**Mouse embryonic stem cell-derived spinal and cranial motor neurons over 36 hours with and without cyclopiazonic acid (1 to 341 of 1023)**

Spinal and cranial motor neurons were induced from mouse embryonic stem cells, two closely related neuron types that differ in how vulnerable they are in amyotrophic lateral sclerosis. Each type was sampled at the start and after 12 and 36 hours, either untreated or exposed to cyclopiazonic acid. This drug blocks the SERCA calcium pump of the endoplasmic reticulum, which depletes ER calcium and causes protein misfolding stress.

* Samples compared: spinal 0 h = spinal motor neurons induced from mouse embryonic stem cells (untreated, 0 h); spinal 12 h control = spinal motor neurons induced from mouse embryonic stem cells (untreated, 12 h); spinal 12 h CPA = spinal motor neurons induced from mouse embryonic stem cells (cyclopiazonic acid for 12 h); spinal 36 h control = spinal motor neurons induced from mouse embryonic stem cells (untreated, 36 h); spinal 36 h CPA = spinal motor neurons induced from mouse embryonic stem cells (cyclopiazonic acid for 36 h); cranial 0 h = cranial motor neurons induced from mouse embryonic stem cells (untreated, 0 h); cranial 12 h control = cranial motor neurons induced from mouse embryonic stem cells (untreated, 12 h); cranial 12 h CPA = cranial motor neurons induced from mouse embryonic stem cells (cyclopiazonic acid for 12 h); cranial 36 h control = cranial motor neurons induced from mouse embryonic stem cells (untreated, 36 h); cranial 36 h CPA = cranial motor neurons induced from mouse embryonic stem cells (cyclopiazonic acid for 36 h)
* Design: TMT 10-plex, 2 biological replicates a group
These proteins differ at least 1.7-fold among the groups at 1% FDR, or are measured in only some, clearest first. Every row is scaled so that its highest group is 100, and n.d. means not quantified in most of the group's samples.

Gene name,spinal 0 h,spinal 12 h control,spinal 12 h CPA,spinal 36 h control,spinal 36 h CPA,cranial 0 h,cranial 12 h control,cranial 12 h CPA,cranial 36 h control,cranial 36 h CPA
Ptma,95,72,37,29,22,100,53,38,25,11
Jpt1,96,59,27,22,16,100,66,54,27,12
Gng8,16,19,18,19,20,85,100,99,94,71
Hmgn2,100,88,47,40,29,63,36,38,16,8
Tmsb10,80,62,30,27,17,100,68,57,29,12
Ntrk2,20,21,18,21,21,88,100,71,87,59
Slc10a4,100,88,77,74,76,18,17,14,13,13
P2rx3,16,15,15,16,17,87,99,68,100,71
Hspb8,16,16,16,17,20,100,88,86,59,53
Entpd3,22,22,22,23,25,91,100,96,90,77
Fstl1,18,19,17,16,19,100,70,68,51,46
Ptms,100,70,44,34,27,69,48,43,27,14
Tppp3,26,23,19,22,24,100,95,78,90,77
Prkg1,17,18,22,20,26,34,54,58,63,100
Tmsb4x,100,75,27,22,15,78,47,31,17,10
Scn7a,26,27,27,25,28,79,99,89,100,77
Hmgn3,100,67,40,29,26,86,55,55,27,8
S100a13,28,29,23,21,25,100,74,91,51,48
Chst7,25,26,24,26,27,100,76,82,62,75
Atf3,21,20,33,11,26,28,24,100,18,32
Phox2b,20,18,20,19,22,100,75,62,66,57
Mnx1,86,94,93,100,89,27,27,26,25,26
Cdv3,100,69,45,32,30,90,56,57,27,18
Tmeff2,29,30,24,32,32,90,82,71,100,59
Gap43,92,73,34,33,22,100,86,74,46,19
Pdap1,83,57,34,25,22,100,59,57,26,18
Rbm3,98,57,41,31,23,100,45,45,24,15
Srl,27,25,26,26,29,92,90,100,99,91
Kcna1,14,27,23,21,31,50,83,72,100,66
Fmo2,30,31,29,26,31,88,95,96,97,100
Hmga1,100,77,52,44,32,70,43,50,24,15
Ina,100,78,53,60,49,40,34,27,23,18
Pkia,100,82,39,42,30,97,81,66,46,22
Acsl1,28,28,31,32,32,71,80,78,83,100
Alcam,29,28,24,23,26,96,96,100,96,71
Hmga2,37,31,26,27,24,100,80,90,55,27
Arglu1,100,74,52,43,31,87,47,49,27,15
Stmn1,100,68,38,31,27,81,59,50,31,19
Ntm,100,97,66,76,69,37,32,33,31,25
Btf3l4,95,58,37,32,28,100,58,55,35,21
Prph,27,23,19,23,21,98,100,77,66,41
Gnat3,31,30,33,31,35,79,88,100,93,100
Scn9a,30,32,27,31,30,85,100,87,89,61
Hist1h2aa,51,46,84,100,48,29,22,17,20,14
Prkce,27,27,28,31,32,62,90,80,100,94
Pym1,100,81,53,45,36,97,60,61,33,20
L1cam,34,31,21,24,24,100,89,78,69,35
Itga7,34,34,33,31,34,96,98,100,88,80
Mab21l2,27,30,30,39,30,63,84,58,100,73
Ngfr,35,35,24,27,25,100,82,72,58,38
Alk,29,33,30,30,33,91,100,92,93,83
Syn2,23,23,25,30,31,35,64,54,100,85
Sarnp,95,68,49,34,24,100,47,46,24,14
Akap12,47,38,26,23,23,100,79,79,38,23
Bag3,32,31,30,27,31,100,90,92,55,49
Cacna1e,32,35,30,37,36,90,96,99,100,80
Pirt,30,29,27,32,30,96,100,90,79,63
Des,100,78,65,58,58,39,32,33,28,25
Gna14,33,32,32,31,33,79,89,100,85,82
Ppp1r1a,100,86,38,37,28,73,55,55,33,17
Rbmx,100,67,56,48,37,95,57,56,37,20
Bche,32,33,32,29,33,94,100,92,99,99
Nup62cl,83,100,79,87,91,33,28,31,30,28
Ddit3,28,29,85,26,80,26,29,100,26,65
Alyref,100,75,63,51,33,91,57,57,34,22
Ensa,96,74,36,32,20,100,61,58,30,16
Rbmxl1,100,62,54,42,36,86,53,53,36,21
Kirrel3,36,37,32,31,35,100,94,95,85,60
Cntn2,100,54,36,39,32,36,29,30,27,24
Mthfd2,27,28,35,28,32,100,75,66,51,59
Lhx3,96,100,97,94,88,34,28,28,26,28
Vgf,25,27,23,22,27,100,83,94,51,77
Scg2,28,30,26,25,30,100,92,99,71,87
Cpne7,28,30,29,25,26,87,100,97,87,84
Pqbp1,94,72,50,40,32,100,48,46,27,21
Thsd7b,37,38,36,36,38,100,98,95,100,90
Ahnak2,42,40,27,30,26,100,60,52,34,19
Hdgfl3,100,94,59,59,42,96,67,60,42,21
Eif4b,100,73,50,38,34,99,58,62,33,23
Adam12,33,34,35,34,37,80,87,77,100,77
Gfra1,34,36,30,32,33,100,90,96,89,78
Ntrk1,34,34,32,32,36,92,88,100,87,89
Pcdh17,31,31,30,30,36,94,86,100,75,73
Cirbp,100,69,61,57,47,71,57,48,43,25
Nucks1,100,88,55,45,32,78,46,50,32,18
Rassf4,37,41,37,34,35,79,95,96,100,98
Abcg2,39,36,34,33,35,77,91,100,91,79
Cttn,85,61,43,38,32,100,76,68,41,27
Ccdc12,100,75,52,40,32,96,50,53,31,22
Drgx,33,27,36,33,29,83,87,100,76,63
Max,100,75,50,43,37,93,51,46,34,25
Arhgap22,28,30,29,31,33,76,100,81,97,78
Tceal5,62,62,40,39,38,100,73,45,45,22
Islr2,28,28,26,28,28,100,74,74,62,53
Anxa5,41,42,33,34,36,94,90,100,85,60
Sncg,100,87,45,48,33,96,97,65,68,24
Sumo2,100,71,50,37,34,90,58,55,34,23
Epha5,32,33,33,34,40,80,94,100,93,91
Hmgn1,100,72,46,42,35,65,42,38,27,18
Npy,38,32,24,22,21,100,75,95,48,64
Sync,20,32,33,27,30,86,100,74,67,54
Nyap2,100,80,63,55,53,40,41,32,31,30
Tmem255a,100,95,63,79,75,51,36,39,38,28
Coa6,84,75,51,40,38,100,59,56,43,26
Cbx1,93,88,58,59,43,100,64,58,44,28
Lgals1,36,34,34,33,35,100,79,80,68,75
Psip1,100,89,61,52,35,67,49,43,32,22
Serpini1,42,48,29,37,32,98,100,53,88,47
Hrc,88,100,84,49,61,39,31,38,26,23
Syt2,36,40,34,38,40,91,95,100,82,91
Plxna4,36,33,30,34,33,77,99,92,100,81
Trir,100,73,54,44,41,94,53,54,33,28
Nrsn1,40,35,39,39,36,97,100,81,83,57
Ntng2,31,38,30,31,32,100,81,89,78,75
Galnt17,34,33,34,37,35,100,90,78,82,87
Hist2h2aa1,100,75,95,77,49,57,49,37,33,25
Dnajc8,100,78,58,44,40,99,55,60,33,26
Palm,64,56,34,33,28,100,86,78,52,25
Cemip,31,34,31,41,36,52,73,58,100,57
Igfbpl1,38,46,36,40,42,98,96,98,100,94
Chodl,100,100,65,85,75,34,29,29,32,27
Tmem176b,41,46,36,46,41,99,89,65,100,58
Ralyl,34,35,34,40,41,88,79,66,100,82
Elovl7,38,36,40,41,36,78,97,75,100,80
Mpzl1,41,42,35,36,33,80,81,100,80,70
Fabp7,79,81,99,100,92,35,39,34,39,41
Grem2,59,74,60,100,77,23,26,30,49,29
Syndig1,100,83,67,81,65,33,35,28,31,26
S100a10,45,38,28,29,27,79,100,64,68,44
Parvb,37,42,40,43,43,63,78,80,91,100
Itga4,43,44,39,37,41,93,100,98,97,78
Galnt9,39,37,35,40,41,100,84,80,79,81
Ptprn,33,35,33,34,35,100,98,89,84,82
Dcc,100,83,75,77,75,36,34,35,34,33
Osmr,34,33,32,31,34,85,66,100,52,67
Cfdp1,100,67,41,40,38,85,50,52,33,27
Eif4h,94,70,45,38,35,100,64,60,38,28
Sst,84,100,80,69,75,42,35,36,33,28
Mix23,100,90,60,46,41,79,54,52,36,26
Szrd1,98,77,54,43,42,100,69,66,41,26
Hmgn5,100,85,55,41,39,95,61,65,34,25
B230219D22Rik,90,100,61,61,41,84,64,46,43,23
Serbp1,97,70,54,44,38,100,65,71,38,29
Ppp1r3d,32,37,37,43,39,44,55,62,73,100
Snrpc,83,66,58,47,37,100,46,50,30,21
Pfkp,34,34,37,37,37,39,62,55,79,100
Cadm3,66,56,38,44,35,95,100,78,86,42
Frmpd3,91,91,95,100,93,47,48,41,45,46
1700025G04Rik,100,95,69,53,61,94,89,69,59,33
Spag7,100,70,53,46,50,91,52,50,36,33
Msn,56,40,40,35,35,91,96,100,72,70
Dpf3,100,88,59,57,50,45,40,36,37,32
Rgs20,38,34,23,30,40,100,84,88,66,58
Fus,100,82,65,49,34,98,60,60,33,22
Pag1,100,85,70,57,59,47,46,44,41,35
Tssc4,100,73,64,46,54,83,55,65,34,32
Psat1,33,36,37,36,43,47,57,64,65,100
Negr1,44,40,31,38,38,82,75,83,100,55
Uqcc6,97,100,62,69,54,81,60,39,42,28
Lgmn,100,80,55,54,48,93,56,53,41,28
Pcdh9,100,85,70,68,74,33,32,36,33,31
Taf15,100,78,58,46,36,83,53,54,30,21
Tbca,100,69,45,36,34,94,74,70,40,30
Btf3,89,60,45,41,35,100,61,57,37,29
Cacna2d3,37,38,33,37,38,82,97,89,100,73
Irs1,97,100,90,96,89,46,41,38,36,31
Dlgap2,36,45,34,35,44,90,89,86,86,100
Unc5c,43,39,35,37,40,92,93,100,87,83
Atp2b4,38,45,42,43,46,66,81,69,100,59
Tgfb2,100,88,80,98,80,35,41,40,42,39
Ubash3b,36,35,44,43,51,46,60,66,71,100
Scube1,46,46,40,42,43,84,90,66,100,81
Wiz,100,82,68,65,58,84,57,57,44,35
Tmf1,99,91,53,56,41,100,52,46,32,27
Lsm8,79,70,55,49,58,100,53,52,41,30
Rgmb,48,42,30,31,31,100,70,74,57,45
Usf2,100,80,67,67,52,93,63,58,46,34
Kctd16,40,44,43,46,53,64,94,87,98,100
Prrt2,53,53,34,49,38,95,100,85,77,37
Itga6,48,50,43,45,46,100,97,97,92,74
Slc7a3,37,36,36,35,43,83,74,100,68,84
Megf11,93,100,69,94,81,37,30,39,31,36
Slc12a5,100,91,84,86,84,40,40,40,40,38
Crtac1,44,41,37,40,43,82,87,79,100,58
Mgarp,100,96,65,49,56,84,63,63,58,27
Cbx3,100,82,61,59,48,79,51,53,39,31
Stx12,91,72,55,53,41,100,77,68,49,31
Septin6,48,44,38,42,46,95,100,94,96,97
Cdh6,40,42,38,36,42,92,88,100,81,68
Slc7a5,34,35,34,30,39,80,77,100,65,66
Bag4,83,69,51,42,44,100,69,68,48,32
Grb14,44,40,42,45,51,71,81,77,81,100
Vat1l,47,37,34,41,38,78,100,92,93,80
Triap1,93,88,54,48,38,100,70,56,46,26
Edf1,100,75,56,52,42,94,71,56,46,33
Basp1,100,87,44,41,34,95,82,80,56,33
BC005624,100,72,55,49,44,88,55,53,38,31
Sf3b2,100,78,59,47,39,98,59,59,35,29
Cwc15,100,70,52,42,37,96,53,49,31,22
Nectin3,90,83,55,56,52,100,92,69,70,40
Rbmxl2,100,63,60,49,43,58,45,53,33,29
Gprin1,88,69,44,44,38,100,91,71,58,33
Scn3b,46,52,33,39,40,99,100,92,94,68
Cntnap5a,31,33,35,37,33,100,79,73,72,34
Safb,94,64,56,47,39,100,57,58,39,28
Bclaf1,100,81,64,51,45,100,58,62,35,28
Kank1,98,100,93,86,89,51,47,48,45,44
Epn2,70,62,47,44,38,100,83,60,51,33
Hecw2,100,90,97,89,95,47,47,48,45,47
Nsfl1c,88,72,50,41,41,100,72,72,42,32
Prkcb,95,87,100,91,96,36,37,36,39,36
Smap,87,73,53,51,49,100,67,61,54,29
Atp8a2,44,41,40,43,45,73,85,100,98,84
Tmem164,42,42,37,43,40,76,81,84,100,92
Map6,53,54,40,42,37,100,100,86,67,38
Sf1,100,79,68,57,50,98,63,60,42,35
Cyth3,37,39,46,42,46,60,79,88,90,100
Atrnl1,43,44,37,41,42,100,100,88,89,77
Tln2,46,43,39,41,48,98,100,93,84,87
Rad23b,100,82,55,45,44,95,71,73,43,30
Rxrg,83,86,89,100,97,43,45,46,45,44
Polr2d,100,92,70,66,55,100,70,66,53,39
Tmsb15l,82,68,47,34,38,100,82,60,42,29
Gkap1,100,84,64,61,58,82,64,64,46,30
Sema3d,87,94,83,100,93,49,46,43,55,45
Slc3a2,43,45,40,35,43,96,89,100,68,76
Mllt11,81,58,33,45,34,100,51,53,45,29
Shtn1,39,43,39,40,47,94,100,97,75,83
Gucy1b1,47,45,46,52,53,79,86,80,100,99
Map4,79,65,50,41,40,100,89,77,47,33
Pcsk1n,43,51,33,42,42,80,99,80,100,70
Camkv,44,50,47,45,50,81,89,93,92,100
Prnp,54,47,35,40,40,92,70,90,100,50
Arl6ip4,72,60,49,49,39,100,73,70,54,28
Snw1,100,79,74,65,54,98,66,68,48,36
Rprd1b,100,93,72,69,60,89,62,65,46,38
Slc1a4,39,40,41,35,45,91,84,100,69,75
Scaf11,100,81,65,63,48,79,54,55,41,34
Cdk14,41,45,46,51,51,63,78,74,93,100
Cdh11,100,89,74,73,79,44,42,44,46,37
Cmc2,100,93,66,55,53,100,71,65,48,34
COA4,90,77,53,46,44,100,65,62,54,34
Cend1,53,55,34,43,35,100,98,81,84,42
Diablo,83,77,52,42,42,100,66,66,44,33
Stmn3,74,61,34,45,33,100,75,49,44,30
Atox1,100,81,61,47,45,92,69,77,49,37
Zbed5,73,74,44,43,36,100,73,47,40,29
Gpatch2,96,80,58,65,37,100,84,60,52,30
Colgalt2,41,52,45,45,61,78,85,92,87,100
Dbi,89,69,52,37,38,100,70,80,44,31
Rfxap,100,77,55,58,62,86,58,56,42,34
Bcam,70,72,43,64,43,75,89,61,100,42
Pdcd5,100,77,53,44,42,100,74,75,45,36
Smndc1,100,85,70,58,54,100,63,66,44,35
Tpm2,50,43,37,31,34,100,77,86,48,43
Atf2,70,68,46,46,45,100,70,51,42,31
Gal,36,42,41,42,44,97,89,100,78,88
Tpr,100,87,70,64,61,91,60,66,44,35
Ndrg2,40,45,37,45,49,53,82,67,100,76
Sp4,100,85,67,64,62,100,63,62,42,37
H2bc14,98,100,75,79,54,77,59,57,49,37
Numa1,100,93,75,59,56,69,49,54,37,33
Sobp,100,79,42,58,34,73,53,43,46,30
Pja2,88,62,40,50,44,100,72,59,55,36
Znf580,100,92,56,66,54,76,63,59,55,36
Jpt2,91,68,49,38,42,100,65,71,39,32
Ank2,45,41,38,38,39,92,100,89,77,66
Ybx1,87,72,57,55,47,100,60,62,42,29
AU019823,100,85,72,60,54,97,72,64,47,35
Gsn,47,44,49,52,49,76,100,85,96,83
Adam19,52,48,45,45,50,100,90,89,73,76
Vldlr,79,71,83,60,100,45,44,53,42,58
Slain2,85,73,55,48,46,100,84,74,51,39
Nop16,87,75,65,59,51,100,69,67,46,36
Krt8,99,100,98,82,79,41,34,36,30,30
Fam136a,95,82,55,45,41,100,69,66,51,35
Tgfb3,46,45,42,43,45,100,93,84,85,82
Rybp,93,100,77,63,60,99,70,57,45,35
Rsf1,99,91,65,62,47,100,63,62,44,35
Ttll7,45,45,43,49,44,75,100,83,96,99
Zc3h4,100,78,64,57,53,79,54,54,44,38
Arhgap31,100,72,50,48,59,37,41,37,35,35
Nfyb,100,100,78,63,58,95,71,62,51,39
AW551984,38,45,40,52,46,59,83,63,100,69
Ldlr,45,43,52,37,53,100,73,99,58,76
Onecut3,100,90,74,86,61,62,54,43,49,39
Tmx4,40,39,38,36,36,100,80,69,57,62
Psd3,42,45,44,45,52,70,81,82,83,100
Stx7,65,58,45,42,35,100,66,62,41,29
Kctd12,87,87,91,87,100,40,43,42,49,48
Sart1,96,81,65,54,50,100,61,68,42,38
Tpd52,70,61,46,39,38,100,81,80,51,39
Creb1,96,82,72,59,55,100,73,64,46,38
Mia3,47,48,39,36,41,100,71,75,53,44
Hdgf,100,80,60,49,50,83,55,61,40,29
Lhfpl2,88,87,89,77,100,47,43,58,47,55
Znf428,100,87,48,52,43,88,60,53,42,31
Pinx1,79,74,71,60,51,100,66,50,40,35
H2bc26,87,100,65,77,51,69,57,53,49,35
H1-5,100,88,80,64,58,67,52,57,43,34
Chchd4,83,80,58,56,50,100,69,71,53,35
Nkx6-1,33,34,37,41,40,88,96,86,100,91
Trpv2,40,39,38,42,43,80,100,97,99,86
Hmgb2,100,77,69,58,58,67,43,45,36,35
Lrrfip2,74,72,54,42,47,100,81,78,48,36
Amigo1,40,40,36,39,36,100,84,84,72,63
Ccdc124,95,79,68,52,50,100,77,77,45,38
Nolc1,96,84,68,51,43,100,73,73,45,35
Cadps,68,71,77,89,100,40,49,48,60,62
Nudc,81,67,48,41,40,100,74,82,47,37
Fgf13,41,40,36,42,36,100,98,77,95,70
Chtop,88,64,62,56,45,100,72,64,46,34
Ache,47,46,46,55,48,75,90,70,100,72
Srek1,94,76,67,52,51,100,62,70,43,35
Prkcd,45,44,50,51,49,65,85,85,91,100
Scaf1,100,84,68,64,55,92,64,62,44,37
Nectin1,63,55,42,46,44,100,80,83,71,52
Cmip,41,42,47,47,49,61,78,80,89,100
Akap5,77,66,53,47,46,100,91,80,69,41
Cbln1,100,95,83,86,75,56,58,49,55,45
Mvk,41,44,52,49,58,40,59,66,71,100
Edil3,100,89,86,90,73,42,43,47,51,45
Bcl7a,100,100,69,62,56,85,65,62,45,38
Ubap2,80,69,58,56,52,100,61,60,47,40
Dpp10,37,42,31,49,38,92,87,85,100,68
Acsl5,41,44,47,49,48,76,83,85,79,100
Nifk,77,71,66,63,53,100,68,68,54,41
Pja1,58,54,32,44,34,100,66,47,48,31
Ifrd1,41,43,66,42,74,46,50,83,52,100
Marcksl1,100,74,48,40,40,75,66,73,48,35
Plcl1,58,68,79,81,100,39,46,49,53,67
Saysd1,100,78,89,65,44,79,92,52,40,34
Mecp2,88,86,63,67,52,100,84,92,59,37
Golgb1,89,81,60,56,46,100,60,59,41,33
Gpalpp1,99,87,71,56,47,100,66,63,42,36
Ppp1r12b,76,74,55,49,50,100,67,64,45,31
Erh,99,80,60,56,48,100,58,59,39,32
Capn2,42,45,51,52,56,53,69,73,82,100
Ptprn2,48,51,43,50,48,95,100,86,92,75
Anxa6,52,46,46,47,44,77,91,83,100,68
Mapt,100,82,55,51,55,83,79,65,51,35

The spinal motor neuron transcription factor Mnx1 (HB9) and the netrin receptor Dcc are highest in the spinal groups. Phox2b, P2rx3, Ntrk2 and Gng8 are highest in the cranial groups, as expected for a cranial identity. In both lines, prothymosin alpha, thymosin beta-4 and beta-10, and HMG nucleosome-binding proteins fall steadily with time in culture whether or not the drug is present, whereas the stress-induced transcription factor Atf3 peaks in cranial neurons after 12 hours of cyclopiazonic acid.